Protein levels in Pseudomonas putida KT2440 CRISPRi strains repressing PP_0338, PP_0362, PP_0368 or PP_0437

Pseudomonas putida KT2440 was engineered to make isoprenol, a precursor of an aviation fuel blendstock. Candidate genes linked to isoprenol production were picked by heuristics and genome-scale metabolic modelling. Each was then silenced by CRISPR interference, where a nuclease-dead Cas protein guided by a gRNA blocks transcription of the target. Whole-cell proteomes of a control strain and of strains repressing single genes were compared.

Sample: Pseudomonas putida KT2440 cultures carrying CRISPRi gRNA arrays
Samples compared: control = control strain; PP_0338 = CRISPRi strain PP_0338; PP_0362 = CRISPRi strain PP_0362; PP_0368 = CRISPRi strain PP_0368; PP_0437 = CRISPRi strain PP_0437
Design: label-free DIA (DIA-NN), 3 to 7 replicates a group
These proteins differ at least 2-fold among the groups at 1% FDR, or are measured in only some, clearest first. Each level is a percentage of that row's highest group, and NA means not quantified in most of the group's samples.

gene,protein_id,name,control,PP_0338,PP_0362,PP_0368,PP_0437
PP_0368,Q88QW4,Acyl-CoA dehydrogenase family protein,70,100,80,4,91
nicB,Q88FX8,Nicotinate dehydrogenase subunit B,58,5,100,60,33
PP_3095,Q88IA4,"Chaperone-associated ATPase, putative",40,1,15,56,100
PP_3781,Q88GE3,Oxygen-independent Coproporphyrinogen III oxidase family protein,NA,4,3,100,92
PP_4863,Q88DG2,"Branched-chain amino acid ABC transporter, ATP-binding protein",24,100,52,3,67
PP_3775,Q88GE9,"Sarcosine oxidase, putative",5,5,4,79,100
PP_3106,Q88I93,Uncharacterized protein,33,6,17,61,100
PP_4921,Q88DA6,"Transporter, NCS1 nucleoside transporter family",NA,5,6,3,100
bioF,Q88QX1,8-amino-7-oxononanoate synthase,2,NA,NA,NA,100
PP_4864,Q88DG1,"Branched-chain amino acid ABC transporter, ATP-binding protein",NA,100,73,7,36
PP_0203,Q88RC9,"Tabtoxinine-beta-lactam limiting dipeptidase, putative",13,18,9,100,60
PP_4834,Q88DJ1,SPFH domain/Band 7 family protein,15,16,27,96,100
PP_4428,Q88EM6,"Amino acid ABC transporter, periplasmic amino acid-binding protein",8,100,NA,NA,44
pedE,Q88JH5,Quinoprotein alcohol dehydrogenase PedE,100,82,38,3,NA
PP_1488,Q88MT0,Methyl-accepting chemotaxis transducer,49,7,35,44,100
emrA,Q88H16,Multidrug efflux MFS membrane fusion protein,100,12,89,45,24
hsdR,Q88DS9,"Type I restriction-modification system, R subunit",4,NA,42,100,77
PP_3108,Q88I91,Rhs-related protein,13,9,14,31,100
PP_1246,Q88NG3,Conserved domain protein,20,14,19,83,100
pqqB,Q88QV5,Coenzyme PQQ synthesis protein B,78,100,55,15,11
PP_3558,Q88H07,"Amino acid transporter, periplasmic amino acid-binding protein, putative",9,NA,17,NA,100
PP_0173,Q88RF7,Transcriptional factor-related protein,31,13,52,100,87
PP_3924,Q88G02,SCP2 domain-containing protein,10,31,26,100,12
PP_1272,Q88NE0,"Multidrug efflux MFS membrane fusion protein, putative",79,11,100,48,45
sucC,Q88FB2,Succinate--CoA ligase [ADP-forming] subunit beta,93,80,83,41,100
PP_2686,Q88JG3,Transglutaminase-like superfamily domain protein,16,84,22,60,100
PP_3379,Q88HH8,"Epimerase KguE, putative",100,73,74,48,13
PP_0490,Q88QK1,"Formate dehydrogenase, iron-sulfur subunit",24,9,45,23,100
PP_0570,Q88QC4,"Extracellular protein, putative",10,25,24,27,100
dadA2,Q88CB1,D-amino acid dehydrogenase 2,42,37,69,100,9
metK,Q88D60,S-adenosylmethionine synthase,26,28,29,52,100
PP_2418,Q88K73,"Iron ABC transporter, periplasmic iron-binding protein, putative",NA,100,NA,NA,8
PP_4017,Q88FR6,JmjC domain-containing protein,100,72,83,34,24
PP_4619,Q88E49,"Maleylacetoacetate isomerase, putative",100,11,57,38,32
PP_4707,Q88DW1,OsmY-related protein,17,10,17,12,100
aspA,Q88C45,Aspartate ammonia-lyase,52,21,39,16,100
PP_3099,Q88IA0,Uricase/urate oxidase,48,21,53,73,100
PP_0168,Q88RG2,"Surface adhesion protein, putative",31,21,29,43,100
PP_3089,Q88IB0,"Type VI secretion system effector, Hcp1 family",35,27,37,64,100
PP_4817,Q88DK8,MaoC domain protein,21,17,28,100,24
paaH,Q88GG9,3-hydroxybutyryl-CoA dehydrogenase,65,20,100,15,50
fadB,Q88L02,Fatty acid oxidation complex subunit alpha,29,37,32,100,38
PP_5322,Q88C61,"Metal ion transporter, putative",94,13,100,71,62
mqo2,Q88NF9,Probable malate:quinone oxidoreductase 2,40,27,34,49,100
mmsA-2,Q88E01,Methylmalonate semialdehyde dehydrogenase,97,53,100,52,23
PP_1068,Q88NY5,"Amino acid ABC transporter, ATP-binding protein",79,100,46,58,20
sucD,Q88FB3,Succinyl-CoA ligase,100,69,72,36,76
ampC,Q88IX3,Beta-lactamase,12,11,41,45,100
pqqC,Q88QV6,Pyrroloquinoline-quinone synthase,96,99,100,29,20
xthA,Q88IV9,Exodeoxyribonuclease III,38,16,34,42,100
PP_1686,Q88M88,Glutathione peroxidase,19,100,95,62,88
PP_2144,Q88KZ5,"Transcriptional regulator, TetR family",30,34,27,100,32
cti,Q88KB4,Esterified fatty acid cis/trans isomerase,19,100,31,29,14
PP_0766,Q88PT2,DUF1329 domain-containing protein,46,42,65,25,100
gdhA,Q88Q23,Glutamate dehydrogenase,100,45,25,71,22
PP_3126,Q88I75,"Polysaccharide export protein, putative",14,87,100,41,78
PP_0913,Q88PD7,Imelysin-like domain-containing protein,35,100,81,51,30
chev-2,Q88L09,Chemotaxis protein CheV,89,88,100,75,17
PP_0765,Q88PT3,Adhesin,22,34,33,16,100
xenB,Q88PD0,Xenobiotic reductase B,78,46,100,87,13
PP_4542,Q88EC4,"ABC transporter, ATP-binding protein/permease protein, putative",22,31,37,26,100
PP_0584,Q88QB0,Methyl-accepting chemotaxis transducer,91,91,100,75,30
PP_0883,Q88PG7,"Porin, putative",20,30,58,100,14
greB,Q88KH5,Transcription elongation factor GreB,18,39,37,15,100
deaD,Q88LR1,ATP-dependent RNA helicase DeaD,100,44,59,68,23
PP_1791,Q88LY5,"Aldolase/synthase, putative",55,31,47,100,68
PP_0085,Q88RP4,DUF883 domain-containing protein,56,17,67,51,100
PP_0790,Q88PQ8,Inner membrane protein AmpE,17,41,83,40,100
PP_1893,Q88LN6,"Acyl-CoA dehydrogenase, putative",26,28,45,38,100
tolC,Q88EE6,Agglutination protein,25,25,32,52,100
PP_4448,Q88EL4,Helicase HerA central domain-containing protein,55,23,45,83,100
bioH,Q88QX0,Biotin biosynthesis protein BioH,21,NA,31,19,100
PP_5112,Q88CR8,"Zinc protease, putative",40,30,49,51,100
kguK,Q88HH9,2-ketogluconate kinase,100,67,94,77,26
lipA,Q88DM5,Lipoyl synthase,58,100,52,47,23
PP_3092,Q88IA7,Type IV / VI secretion system DotU domain-containing protein,27,NA,22,70,100
PP_1013,Q88P40,Histidine kinase,75,100,96,34,18
PP_3527,Q88H38,"Transcriptional regulator, TetR family",70,100,72,52,26
PP_2233,Q88KQ7,"Hydrolase, isochorismatase family",73,100,50,29,39
PP_1122,Q88NT2,OmpA family protein,25,53,100,48,87
PP_4748,Q88DS5,"Amino acid ABC transporter, periplasmic amino acid-binding protein",19,100,29,32,76
mmsB,Q88E02,3-hydroxyisobutyrate dehydrogenase,95,58,100,47,31
bioD,Q88QW8,ATP-dependent dethiobiotin synthetase BioD,34,49,43,35,100
trpE,Q88QS1,"Anthranilate synthase, component I",100,42,90,94,78
PP_0763,Q88PT5,Medium-chain-fatty-acid CoA ligase,71,100,92,32,96
PP_1389,Q88N27,Oxaloacetate decarboxylase,100,29,80,58,58
metY,Q88JW9,O-acetylhomoserine sulfhydrylase,44,39,45,79,100
hpd,Q88HC7,4-hydroxyphenylpyruvate dioxygenase,100,31,75,39,33
PP_2792,Q88J57,DUF6285 domain-containing protein,28,40,35,35,100
betA,Q88CW6,Oxygen-dependent choline dehydrogenase,29,100,52,37,46
gap-1,Q88P44,Glyceraldehyde-3-phosphate dehydrogenase,100,97,84,79,37
katG,Q88GQ0,Catalase-peroxidase,53,54,70,38,100
prpB,Q88KF6,2-methylisocitrate lyase,94,87,100,50,37
PP_3135,Q88I66,"Glycosyl transferase, putative",24,30,42,39,100
PP_4802,Q88DM3,UPF0250 protein PP_4802,56,100,71,56,34
PP_1060,Q88NZ3,"Glutamate synthase, large subunit, putative",41,41,44,56,100
oprB-1,Q88P34,Porin B,67,100,78,69,29
mqo3/mqo2,Q88IS4,Probable malate:quinone oxidoreductase 3,42,24,47,59,100
PP_2335,Q88KF5,Citrate synthase,100,70,100,60,33
PP_1502,Q88MR7,OmpA family protein,31,27,45,39,100
PP_3145,Q88I56,DUF3313 domain-containing protein,35,36,42,27,100
PP_2791,Q88J58,Aminoglycoside phosphotransferase,27,36,33,44,100
PP_3107,Q88I92,DUF1795 domain-containing protein,36,45,31,58,100
kguD,Q88HI1,2-ketogluconate 6-phosphate reductase,100,44,71,86,36
acsA1,Q88EH6,Acetyl-coenzyme A synthetase 1,81,100,76,51,34
PP_1014,Q88P39,Aldose-ketose isomerase,36,37,35,58,100
phhB,Q88EH2,Pterin-4-alpha-carbinolamine dehydratase,100,34,82,45,49
PP_3415,Q88HE5,"Transcriptional regulator, LacI family",100,97,79,53,40
PP_1635,Q88MD8,DNA-binding response regulator,26,100,62,34,34
aacC1,P23181,Gentamicin 3-N-acetyltransferase,100,82,82,73,41
ptxS,Q88HH7,HTH-type transcriptional regulator PtxS,100,58,65,55,27
PP_2292,Q88KJ8,Uncharacterized protein,47,31,49,55,100
PP_0296,Q88R38,"Glycine betaine/L-proline ABC transporter, periplasmic binding protein",33,42,63,36,100
PP_2536,Q88JW1,Glutathione S-transferase family protein,41,35,39,66,100
PP_3128,Q88I73,"Exopolysaccharide biosynthesis/transport protein, putative",91,91,100,32,89
metF,Q88D51,Methylenetetrahydrofolate reductase,46,42,48,71,100
PP_3140,Q88I61,"Glycosyl transferase, group 2 family protein",28,92,86,41,100
rpsF,Q88DE8,Small ribosomal subunit protein bS6,100,94,76,66,49
thiI,Q88CY4,tRNA sulfurtransferase,100,58,68,81,33
PP_3761,Q88GG3,Sensor histidine kinase/response regulator,30,40,60,65,100
PP_0693,Q88Q05,Chromosome partitioning protein ParA,100,87,74,85,33
PP_1752,Q88M23,Polyphosphate kinase-2-related domain-containing protein,39,46,58,58,100
PP_3707,Q88GL4,DUF6602 domain-containing protein,72,NA,31,96,100
smpB,Q88DT6,SsrA-binding protein,92,71,93,100,35
phnW,Q88KT0,2-aminoethylphosphonate--pyruvate transaminase,64,32,59,100,38
PP_1816,Q88LW1,"Alcohol dehydrogenase, zinc-containing",34,33,49,46,100
trpC,Q88QR6,Indole-3-glycerol phosphate synthase,100,43,89,88,85
PP_0411,Q88NB2,"General amino acid ABC transporter, ATP-binding protein",49,78,100,36,74
PP_3248,Q88HV5,Dyp-type peroxidase family protein,100,36,56,89,57
cheZ,Q88EW3,Protein phosphatase CheZ,100,73,66,67,45
hpf,P0A147,Ribosome hibernation promoting factor,48,100,54,52,51
trkA,Q88RR4,Potassium uptake protein TrkA,100,38,96,92,80
PP_1510,Q88MR0,"Carboxyvinyl-carboxyphosphonate phosphorylmutase, putative",37,61,56,36,100
PP_4704,Q88DW4,DUF748 domain-containing protein,45,40,75,72,100
PP_3834,Q88G91,non-specific serine/threonine protein kinase,72,100,89,35,89
ppiA,Q88EC5,Peptidyl-prolyl cis-trans isomerase,41,61,49,46,100
algY,Q88MY8,"Alginate biosynthesis negative regulator, serine protease AlgY",54,73,63,42,100
ttgB,Q88N31,Probable efflux pump membrane transporter TtgB,100,45,98,84,83
PP_1121,Q88NT3,OmpA family protein,55,64,81,43,100
PP_3611,Q88GV6,Uncharacterized protein,49,53,60,40,100
rsmG,P0A124,Ribosomal RNA small subunit methyltransferase G,100,72,62,79,42
PP_1015,Q88P38,"Sugar ABC transporter, periplasmic sugar-binding protein",72,100,75,67,49
PP_0258,Q88R76,LysM domain protein,54,47,78,65,100
PP_0245,Q88R88,S1 RNA binding domain protein,100,40,74,97,94
PP_3680,Q88GP0,OLD protein-like TOPRIM domain-containing protein,43,45,77,75,100
PP_2336,Q88KF4,"Aconitate hydratase, putative",100,62,80,58,41
gnuK,Q88HE4,Gluconokinase,100,92,84,72,48
PP_2337,Q88KF3,Aconitate isomerase,100,78,90,52,47
fumC,Q88M20,Fumarate hydratase class II,52,54,67,48,100
PP_1235,Q88NH4,AhpC/TSA family protein,47,92,67,78,100
glgP,Q88CY8,"Alpha-1,4 glucan phosphorylase",52,66,63,50,100

The acyl-CoA dehydrogenase family protein PP_0368 falls to 4% of its peak in the strain targeting it and stays at 70–100% elsewhere, which fits on-target repression. The same strain also shows low levels of the branched-chain amino acid ABC transporter ATP-binding proteins PP_4863 and PP_4864. CRISPRi can also silence downstream genes in the same operon, so some changes may be polar effects and not the loss of the named gene alone.